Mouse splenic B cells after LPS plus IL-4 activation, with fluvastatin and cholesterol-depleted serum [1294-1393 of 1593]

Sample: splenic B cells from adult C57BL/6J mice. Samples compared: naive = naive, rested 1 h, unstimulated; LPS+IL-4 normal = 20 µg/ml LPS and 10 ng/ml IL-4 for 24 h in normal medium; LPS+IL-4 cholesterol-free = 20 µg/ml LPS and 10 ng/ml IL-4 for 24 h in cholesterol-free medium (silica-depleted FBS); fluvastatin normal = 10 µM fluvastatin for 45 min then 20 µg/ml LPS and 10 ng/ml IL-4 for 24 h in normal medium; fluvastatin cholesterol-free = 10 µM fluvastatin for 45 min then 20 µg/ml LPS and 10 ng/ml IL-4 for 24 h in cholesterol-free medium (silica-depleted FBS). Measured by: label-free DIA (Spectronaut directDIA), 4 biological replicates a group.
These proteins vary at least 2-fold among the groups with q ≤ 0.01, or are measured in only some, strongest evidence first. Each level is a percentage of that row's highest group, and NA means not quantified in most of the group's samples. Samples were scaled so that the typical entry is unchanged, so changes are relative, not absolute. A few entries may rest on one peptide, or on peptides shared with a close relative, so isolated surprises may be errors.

- Ncln – BOS complex subunit NCLN [Q8VCM8]  naive = 49, LPS+IL-4 normal = 74, LPS+IL-4 cholesterol-free = 88, fluvastatin normal = 82, fluvastatin cholesterol-free = 100
- Rassf5 – Ras association domain-containing protein 5 [Q5EBH1]  naive = 100, LPS+IL-4 normal = 43, LPS+IL-4 cholesterol-free = 35, fluvastatin normal = 48, fluvastatin cholesterol-free = 39
- Mrpl49 – Large ribosomal subunit protein mL49 [Q9CQ40]  naive = 41, LPS+IL-4 normal = 100, LPS+IL-4 cholesterol-free = 93, fluvastatin normal = 57, fluvastatin cholesterol-free = 81
- Plscr1 – Phospholipid scramblase 1 [Q9JJ00]  naive = NA, LPS+IL-4 normal = 46, LPS+IL-4 cholesterol-free = 69, fluvastatin normal = 81, fluvastatin cholesterol-free = 100
- Tmem128 – Transmembrane protein 128 [Q9CZB9]  naive = 34, LPS+IL-4 normal = 66, LPS+IL-4 cholesterol-free = 100, fluvastatin normal = 84, fluvastatin cholesterol-free = 63
- Mrfap1 – MORF4 family-associated protein 1 [Q9CQL7]  naive = 38, LPS+IL-4 normal = 100, LPS+IL-4 cholesterol-free = 58, fluvastatin normal = 44, fluvastatin cholesterol-free = 53
- Acbd6 – Acyl-CoA-binding domain-containing protein 6 [Q9D061]  naive = NA, LPS+IL-4 normal = 100, LPS+IL-4 cholesterol-free = 98, fluvastatin normal = 67, fluvastatin cholesterol-free = 39
- Edrf1 – Erythroid differentiation-related factor 1 [Q6GQV7]  naive = NA, LPS+IL-4 normal = 90, LPS+IL-4 cholesterol-free = 100, fluvastatin normal = 60, fluvastatin cholesterol-free = 45
- Ric1 – Guanine nucleotide exchange factor subunit RIC1 [Q69ZJ7]  naive = 34, LPS+IL-4 normal = 84, LPS+IL-4 cholesterol-free = 100, fluvastatin normal = 98, fluvastatin cholesterol-free = 54
- Plxnb2 – Plexin-B2 [B2RXS4]  naive = 34, LPS+IL-4 normal = 56, LPS+IL-4 cholesterol-free = 100, fluvastatin normal = 71, fluvastatin cholesterol-free = 81
- Dennd4a – E9Q8DENN/MADD domain containing 4A [E9Q8V6]  naive = 37, LPS+IL-4 normal = 81, LPS+IL-4 cholesterol-free = 100, fluvastatin normal = 86, fluvastatin cholesterol-free = 95
- Hddc2 – 5'-deoxynucleotidase HDDC2 [Q3SXD3]  naive = 100, LPS+IL-4 normal = 78, LPS+IL-4 cholesterol-free = 45, fluvastatin normal = 45, fluvastatin cholesterol-free = 59
- Akap8l – A-kinase anchor protein 8-like [Q9R0L7]  naive = 100, LPS+IL-4 normal = 48, LPS+IL-4 cholesterol-free = 48, fluvastatin normal = 54, fluvastatin cholesterol-free = 64
- Irf9 – Interferon regulatory factor 9 [Q61179]  naive = 100, LPS+IL-4 normal = 88, LPS+IL-4 cholesterol-free = 77, fluvastatin normal = 67, fluvastatin cholesterol-free = 33
- Tmem109 – Voltage-gated monoatomic cation channel TMEM109 [Q3UBX0]  naive = 100, LPS+IL-4 normal = 50, LPS+IL-4 cholesterol-free = 58, fluvastatin normal = 65, fluvastatin cholesterol-free = 89
- Glmn – Glomulin [Q8BZM1]  naive = 49, LPS+IL-4 normal = 100, LPS+IL-4 cholesterol-free = 99, fluvastatin normal = 94, fluvastatin cholesterol-free = 74
- Ptcd1 – Pentatricopeptide repeat-containing protein 1, mitochondrial [Q8C2E4]  naive = 47, LPS+IL-4 normal = 87, LPS+IL-4 cholesterol-free = 100, fluvastatin normal = 79, fluvastatin cholesterol-free = 86
- Plbd1 – Phospholipase B-like 1 [Q8VCI0]  naive = 100, LPS+IL-4 normal = 67, LPS+IL-4 cholesterol-free = 47, fluvastatin normal = 42, fluvastatin cholesterol-free = 55
- Cacul1 – CDK2-associated and cullin domain-containing protein 1 [Q8R0X2]  naive = 36, LPS+IL-4 normal = 100, LPS+IL-4 cholesterol-free = 87, fluvastatin normal = 71, fluvastatin cholesterol-free = 77
- Prxl2b – Prostamide/prostaglandin F synthase [Q9DB60]  naive = 38, LPS+IL-4 normal = 100, LPS+IL-4 cholesterol-free = 81, fluvastatin normal = 87, fluvastatin cholesterol-free = 94
- Tmed8 – Protein TMED8 [Q3UHI4]  naive = 50, LPS+IL-4 normal = 100, LPS+IL-4 cholesterol-free = 95, fluvastatin normal = 85, fluvastatin cholesterol-free = 80
- Hgh1 – Protein HGH1 homolog [Q8C3I8]  naive = NA, LPS+IL-4 normal = 100, LPS+IL-4 cholesterol-free = 90, fluvastatin normal = 45, fluvastatin cholesterol-free = 33
- Ccr7 – C-C chemokine receptor type 7 [P47774]  naive = NA, LPS+IL-4 normal = 54, LPS+IL-4 cholesterol-free = 32, fluvastatin normal = 76, fluvastatin cholesterol-free = 100
- Rhbdf2 – Inactive rhomboid protein 2 [Q80WQ6]  naive = 100, LPS+IL-4 normal = 42, LPS+IL-4 cholesterol-free = 32, fluvastatin normal = 62, fluvastatin cholesterol-free = 63
- Nup42 – Nucleoporin NUP42 [Q8CIC2]  naive = 38, LPS+IL-4 normal = 65, LPS+IL-4 cholesterol-free = 70, fluvastatin normal = 65, fluvastatin cholesterol-free = 100
- Map4k2 – Mitogen-activated protein kinase kinase kinase kinase 2 [Q61161]  naive = 100, LPS+IL-4 normal = 50, LPS+IL-4 cholesterol-free = 57, fluvastatin normal = 64, fluvastatin cholesterol-free = 50
- Ptpmt1 – Phosphatidylglycerophosphatase and protein-tyrosine phosphatase 1 [Q66GT5]  naive = 50, LPS+IL-4 normal = 80, LPS+IL-4 cholesterol-free = 81, fluvastatin normal = 90, fluvastatin cholesterol-free = 100
- Tpm2 – Tropomyosin beta chain [P58774]  naive = 100, LPS+IL-4 normal = 45, LPS+IL-4 cholesterol-free = 59, fluvastatin normal = 47, fluvastatin cholesterol-free = 46
- Diaph3 – Protein diaphanous homolog 3 [Q9Z207]  naive = NA, LPS+IL-4 normal = 81, LPS+IL-4 cholesterol-free = 100, fluvastatin normal = 54, fluvastatin cholesterol-free = 34
- Poc1b – POC1 centriolar protein homolog B [Q8BHD1]  naive = 100, LPS+IL-4 normal = 39, LPS+IL-4 cholesterol-free = 36, fluvastatin normal = 48, fluvastatin cholesterol-free = 84
- Egr3 – Early growth response protein 3 [P43300]  naive = 100, LPS+IL-4 normal = 44, LPS+IL-4 cholesterol-free = 44, fluvastatin normal = 41, fluvastatin cholesterol-free = 72
- Brwd3 – Bromodomain and WD repeat-containing protein 3 [A2AHJ4]  naive = 49, LPS+IL-4 normal = 67, LPS+IL-4 cholesterol-free = 89, fluvastatin normal = 77, fluvastatin cholesterol-free = 100
- Nop16 – Nucleolar protein 16 [Q9CPT5]  naive = 49, LPS+IL-4 normal = 86, LPS+IL-4 cholesterol-free = 98, fluvastatin normal = 86, fluvastatin cholesterol-free = 100
- Wdr13 – WD repeat-containing protein 13 [Q91V09]  naive = 49, LPS+IL-4 normal = 60, LPS+IL-4 cholesterol-free = 73, fluvastatin normal = 71, fluvastatin cholesterol-free = 100
- Coa7 – Cytochrome c oxidase assembly factor 7 [Q921H9]  naive = 45, LPS+IL-4 normal = 69, LPS+IL-4 cholesterol-free = 78, fluvastatin normal = 66, fluvastatin cholesterol-free = 100
- Pnpla8 – Calcium-independent phospholipase A2-gamma [Q8K1N1]  naive = 46, LPS+IL-4 normal = 55, LPS+IL-4 cholesterol-free = 70, fluvastatin normal = 87, fluvastatin cholesterol-free = 100
- Nbeal2 – Neurobeachin-like protein 2 [Q6ZQA0]  naive = 31, LPS+IL-4 normal = 98, LPS+IL-4 cholesterol-free = 100, fluvastatin normal = 82, fluvastatin cholesterol-free = 48
- Gna15 – Guanine nucleotide-binding protein subunit alpha-15 [P30678]  naive = NA, LPS+IL-4 normal = 100, LPS+IL-4 cholesterol-free = 40, fluvastatin normal = NA, fluvastatin cholesterol-free = NA
- Scarb2 – Lysosome membrane protein 2 [O35114]  naive = 100, LPS+IL-4 normal = 48, LPS+IL-4 cholesterol-free = 48, fluvastatin normal = 57, fluvastatin cholesterol-free = 43
- Cyld – Ubiquitin carboxyl-terminal hydrolase CYLD [Q80TQ2]  naive = 100, LPS+IL-4 normal = 63, LPS+IL-4 cholesterol-free = 49, fluvastatin normal = 59, fluvastatin cholesterol-free = 36
- H4c1 – Histone H4 [P62806]  naive = 100, LPS+IL-4 normal = 49, LPS+IL-4 cholesterol-free = 48, fluvastatin normal = 55, fluvastatin cholesterol-free = 74
- Klf16 – Krueppel-like factor 16 [P58334]  naive = 34, LPS+IL-4 normal = 78, LPS+IL-4 cholesterol-free = 62, fluvastatin normal = 100, fluvastatin cholesterol-free = 65
- Uchl3 – Ubiquitin carboxyl-terminal hydrolase isozyme L3 [Q9JKB1]  naive = 49, LPS+IL-4 normal = 100, LPS+IL-4 cholesterol-free = 80, fluvastatin normal = 59, fluvastatin cholesterol-free = 40
- Bcl9l – B-cell CLL/lymphoma 9-like protein [Q67FY2]  naive = 49, LPS+IL-4 normal = 62, LPS+IL-4 cholesterol-free = 37, fluvastatin normal = 100, fluvastatin cholesterol-free = 58
- Gimap1 – GTPase IMAP family member 1 [P70224]  naive = 100, LPS+IL-4 normal = 49, LPS+IL-4 cholesterol-free = 46, fluvastatin normal = 60, fluvastatin cholesterol-free = 66
- Pop1 – Q8Processing of 1, ribonuclease P/MRP family, (S. cerevisiae) [Q8K205]  naive = 49, LPS+IL-4 normal = 88, LPS+IL-4 cholesterol-free = 100, fluvastatin normal = 75, fluvastatin cholesterol-free = 89
- Cox15 – Heme A synthase COX15 [Q8BJ03]  naive = 50, LPS+IL-4 normal = 81, LPS+IL-4 cholesterol-free = 94, fluvastatin normal = 81, fluvastatin cholesterol-free = 100
- Hypk – Huntingtin-interacting protein K [Q9CR41]  naive = 37, LPS+IL-4 normal = 100, LPS+IL-4 cholesterol-free = 64, fluvastatin normal = 65, fluvastatin cholesterol-free = 58
- Nfatc3 – Nuclear factor of activated T-cells, cytoplasmic 3 [P97305]  naive = 100, LPS+IL-4 normal = 69, LPS+IL-4 cholesterol-free = 58, fluvastatin normal = 60, fluvastatin cholesterol-free = 44
- Etv6 – Transcription factor ETV6 [P97360]  naive = 40, LPS+IL-4 normal = 78, LPS+IL-4 cholesterol-free = 100, fluvastatin normal = 71, fluvastatin cholesterol-free = 83
- Kct2 – Keratinocyte-associated transmembrane protein 2 [Q8K201]  naive = NA, LPS+IL-4 normal = 49, LPS+IL-4 cholesterol-free = 55, fluvastatin normal = 54, fluvastatin cholesterol-free = 100
- Limk2 – LIM domain kinase 2 [O54785]  naive = 100, LPS+IL-4 normal = 64, LPS+IL-4 cholesterol-free = 53, fluvastatin normal = 68, fluvastatin cholesterol-free = 46
- Rack1 – Small ribosomal subunit protein RACK1 [P68040]  naive = 50, LPS+IL-4 normal = 100, LPS+IL-4 cholesterol-free = 99, fluvastatin normal = 84, fluvastatin cholesterol-free = 78
- Nmt2 – Glycylpeptide N-tetradecanoyltransferase 2 [O70311]  naive = 46, LPS+IL-4 normal = 92, LPS+IL-4 cholesterol-free = 90, fluvastatin normal = 93, fluvastatin cholesterol-free = 100
- Sema7a – Semaphorin-7A [Q9QUR8]  naive = NA, LPS+IL-4 normal = 63, LPS+IL-4 cholesterol-free = 100, fluvastatin normal = 44, fluvastatin cholesterol-free = 57
- Ankmy2 – Ankyrin repeat and MYND domain-containing protein 2 [Q3TPE9]  naive = 53, LPS+IL-4 normal = 100, LPS+IL-4 cholesterol-free = 79, fluvastatin normal = 70, fluvastatin cholesterol-free = 36
- Foxo1 – Forkhead box protein O1 [Q9R1E0]  naive = 100, LPS+IL-4 normal = 49, LPS+IL-4 cholesterol-free = 50, fluvastatin normal = 72, fluvastatin cholesterol-free = 57
- Mcm8 – DNA helicase MCM8 [Q9CWV1]  naive = NA, LPS+IL-4 normal = 82, LPS+IL-4 cholesterol-free = 100, fluvastatin normal = 61, fluvastatin cholesterol-free = 44
- Tarbp2 – RISC-loading complex subunit TARBP2 [P97473]  naive = 30, LPS+IL-4 normal = 100, LPS+IL-4 cholesterol-free = 96, fluvastatin normal = 100, fluvastatin cholesterol-free = 97
- H2bc26/H2bu2 – Histone H2B type 3-B [Q8CGP0]  naive = 100, LPS+IL-4 normal = 53, LPS+IL-4 cholesterol-free = 39, fluvastatin normal = 59, fluvastatin cholesterol-free = 88
- Pcyt1a – Choline-phosphate cytidylyltransferase A [P49586]  naive = 100, LPS+IL-4 normal = 59, LPS+IL-4 cholesterol-free = 66, fluvastatin normal = 62, fluvastatin cholesterol-free = 44
- Fdx1 – Adrenodoxin, mitochondrial [P46656]  naive = 32, LPS+IL-4 normal = 68, LPS+IL-4 cholesterol-free = 71, fluvastatin normal = 100, fluvastatin cholesterol-free = 57
- Sdhaf2 – Succinate dehydrogenase assembly factor 2, mitochondrial [Q8C6I2]  naive = NA, LPS+IL-4 normal = 100, LPS+IL-4 cholesterol-free = 68, fluvastatin normal = 31, fluvastatin cholesterol-free = NA
- Fastkd5 – FAST kinase domain-containing protein 5, mitochondrial [Q7TMV3]  naive = 36, LPS+IL-4 normal = 60, LPS+IL-4 cholesterol-free = 100, fluvastatin normal = 37, fluvastatin cholesterol-free = 78
- Pbxip1 – Pre-B-cell leukemia transcription factor-interacting protein 1 [Q3TVI8]  naive = 47, LPS+IL-4 normal = 52, LPS+IL-4 cholesterol-free = 64, fluvastatin normal = 74, fluvastatin cholesterol-free = 100
- Trex1 – Three-prime repair exonuclease 1 [Q91XB0]  naive = 60, LPS+IL-4 normal = 100, LPS+IL-4 cholesterol-free = 66, fluvastatin normal = 53, fluvastatin cholesterol-free = 45
- Psmf1 – Proteasome inhibitor PI31 subunit [Q8BHL8]  naive = 42, LPS+IL-4 normal = 100, LPS+IL-4 cholesterol-free = 79, fluvastatin normal = 71, fluvastatin cholesterol-free = 58
- Clpb – Mitochondrial disaggregase [Q60649]  naive = 34, LPS+IL-4 normal = 78, LPS+IL-4 cholesterol-free = 89, fluvastatin normal = 83, fluvastatin cholesterol-free = 100
- Macroh2a2 – Core histone macro-H2A.2 [Q8CCK0]  naive = 100, LPS+IL-4 normal = 37, LPS+IL-4 cholesterol-free = 39, fluvastatin normal = 46, fluvastatin cholesterol-free = 34
- Arl6ip1 – ADP-ribosylation factor-like protein 6-interacting protein 1 [Q9JKW0]  naive = 32, LPS+IL-4 normal = 53, LPS+IL-4 cholesterol-free = 61, fluvastatin normal = 54, fluvastatin cholesterol-free = 100
- Slc44a2 – Choline transporter-like protein 2 [Q8BY89]  naive = 100, LPS+IL-4 normal = 58, LPS+IL-4 cholesterol-free = 48, fluvastatin normal = 68, fluvastatin cholesterol-free = 66
- Tmem147 – BOS complex subunit TMEM147 [Q9CQG6]  naive = 32, LPS+IL-4 normal = NA, LPS+IL-4 cholesterol-free = 60, fluvastatin normal = 52, fluvastatin cholesterol-free = 100
- Gpsm1 – G-protein-signaling modulator 1 [Q6IR34]  naive = 41, LPS+IL-4 normal = 80, LPS+IL-4 cholesterol-free = 81, fluvastatin normal = 100, fluvastatin cholesterol-free = 74
- Ubiad1 – UbiA prenyltransferase domain-containing protein 1 [Q9DC60]  naive = NA, LPS+IL-4 normal = 32, LPS+IL-4 cholesterol-free = NA, fluvastatin normal = 44, fluvastatin cholesterol-free = 100
- Dennd1c – DENN domain-containing protein 1C [Q8CFK6]  naive = 100, LPS+IL-4 normal = 56, LPS+IL-4 cholesterol-free = 53, fluvastatin normal = 62, fluvastatin cholesterol-free = 44
- Dnph1 – 5-hydroxymethyl-dUMP N-hydrolase [Q80VJ3]  naive = NA, LPS+IL-4 normal = 100, LPS+IL-4 cholesterol-free = 86, fluvastatin normal = 58, fluvastatin cholesterol-free = 36
- Plgrkt – Plasminogen receptor (KT) [Q9D3P8]  naive = 100, LPS+IL-4 normal = 56, LPS+IL-4 cholesterol-free = 52, fluvastatin normal = 49, fluvastatin cholesterol-free = 72
- Aurkaip1 – Small ribosomal subunit protein mS38 [Q9DCJ7]  naive = 41, LPS+IL-4 normal = 68, LPS+IL-4 cholesterol-free = 100, fluvastatin normal = 54, fluvastatin cholesterol-free = 63
- Trim24 – Transcription intermediary factor 1-alpha [Q64127]  naive = 100, LPS+IL-4 normal = 51, LPS+IL-4 cholesterol-free = 50, fluvastatin normal = 41, fluvastatin cholesterol-free = 44
- Atf7ip – Activating transcription factor 7-interacting protein 1 [Q7TT18]  naive = 100, LPS+IL-4 normal = 57, LPS+IL-4 cholesterol-free = 51, fluvastatin normal = 67, fluvastatin cholesterol-free = 37
- Adap1 – E9ArfGAP with dual PH domains 1 [E9PY16]  naive = 98, LPS+IL-4 normal = 47, LPS+IL-4 cholesterol-free = 37, fluvastatin normal = 100, fluvastatin cholesterol-free = 46
- Gimap3 – GTPase IMAP family member 3 [Q99MI6]  naive = 36, LPS+IL-4 normal = 71, LPS+IL-4 cholesterol-free = 74, fluvastatin normal = 100, fluvastatin cholesterol-free = 91
- Ctu2 – Cytoplasmic tRNA 2-thiolation protein 2 [Q3U308]  naive = 42, LPS+IL-4 normal = 67, LPS+IL-4 cholesterol-free = 68, fluvastatin normal = 85, fluvastatin cholesterol-free = 100
- Scap – Sterol regulatory element-binding protein cleavage-activating protein [Q6GQT6]  naive = 38, LPS+IL-4 normal = 86, LPS+IL-4 cholesterol-free = 100, fluvastatin normal = 84, fluvastatin cholesterol-free = 86
- Slc25a24 – Mitochondrial adenyl nucleotide antiporter SLC25A24 [Q8BMD8]  naive = 100, LPS+IL-4 normal = 47, LPS+IL-4 cholesterol-free = 43, fluvastatin normal = 65, fluvastatin cholesterol-free = 64
- Commd8 – COMM domain-containing protein 8 [Q9CZG3]  naive = 60, LPS+IL-4 normal = 100, LPS+IL-4 cholesterol-free = 37, fluvastatin normal = 49, fluvastatin cholesterol-free = 53
- Wdfy2 – WD repeat and FYVE domain-containing protein 2 [Q8BUB4]  naive = 86, LPS+IL-4 normal = 100, LPS+IL-4 cholesterol-free = 64, fluvastatin normal = 64, fluvastatin cholesterol-free = 35
- Klhl9 – Kelch-like protein 9 [Q6ZPT1]  naive = NA, LPS+IL-4 normal = 100, LPS+IL-4 cholesterol-free = 99, fluvastatin normal = 95, fluvastatin cholesterol-free = 39
- Cd69 – Early activation antigen CD69 [P37217]  naive = NA, LPS+IL-4 normal = 61, LPS+IL-4 cholesterol-free = 61, fluvastatin normal = 90, fluvastatin cholesterol-free = 100
- Cbfa2t3 – Protein CBFA2T3 [O54972]  naive = 100, LPS+IL-4 normal = 87, LPS+IL-4 cholesterol-free = 84, fluvastatin normal = 39, fluvastatin cholesterol-free = 40
- Znf346 – Zinc finger protein 346 [Q9R0B7]  naive = 100, LPS+IL-4 normal = 54, LPS+IL-4 cholesterol-free = 48, fluvastatin normal = 51, fluvastatin cholesterol-free = 60
- Gvin1 – Interferon-induced very large GTPase 1 [Q80SU7]  naive = 100, LPS+IL-4 normal = 65, LPS+IL-4 cholesterol-free = 49, fluvastatin normal = 95, fluvastatin cholesterol-free = 57
- Tsc22d2 – TSC22 domain family protein 2 [E9Q7M2]  naive = 32, LPS+IL-4 normal = 85, LPS+IL-4 cholesterol-free = 49, fluvastatin normal = 100, fluvastatin cholesterol-free = 53
- Tgfbr2 – TGF-beta receptor type-2 [Q62312]  naive = 46, LPS+IL-4 normal = 64, LPS+IL-4 cholesterol-free = 51, fluvastatin normal = 74, fluvastatin cholesterol-free = 100
- Elovl5 – Very long chain fatty acid elongase 5 [Q8BHI7]  naive = 49, LPS+IL-4 normal = 61, LPS+IL-4 cholesterol-free = 77, fluvastatin normal = 74, fluvastatin cholesterol-free = 100
- Lsm14b – Protein LSM14 homolog B [Q8CGC4]  naive = 48, LPS+IL-4 normal = 87, LPS+IL-4 cholesterol-free = 86, fluvastatin normal = 95, fluvastatin cholesterol-free = 100
- Fntb – Protein farnesyltransferase subunit beta [Q8K2I1]  naive = 41, LPS+IL-4 normal = 87, LPS+IL-4 cholesterol-free = 100, fluvastatin normal = 90, fluvastatin cholesterol-free = 57
- Crtc3 – CREB-regulated transcription coactivator 3 [Q91X84]  naive = 100, LPS+IL-4 normal = 60, LPS+IL-4 cholesterol-free = 54, fluvastatin normal = 61, fluvastatin cholesterol-free = 48
- Slamf6 – SLAM family member 6 [Q9ET39]  naive = 46, LPS+IL-4 normal = 88, LPS+IL-4 cholesterol-free = 81, fluvastatin normal = 100, fluvastatin cholesterol-free = 100
- Cux1 – Homeobox protein cut-like 1 [P53564]  naive = 100, LPS+IL-4 normal = 49, LPS+IL-4 cholesterol-free = 61, fluvastatin normal = 55, fluvastatin cholesterol-free = 46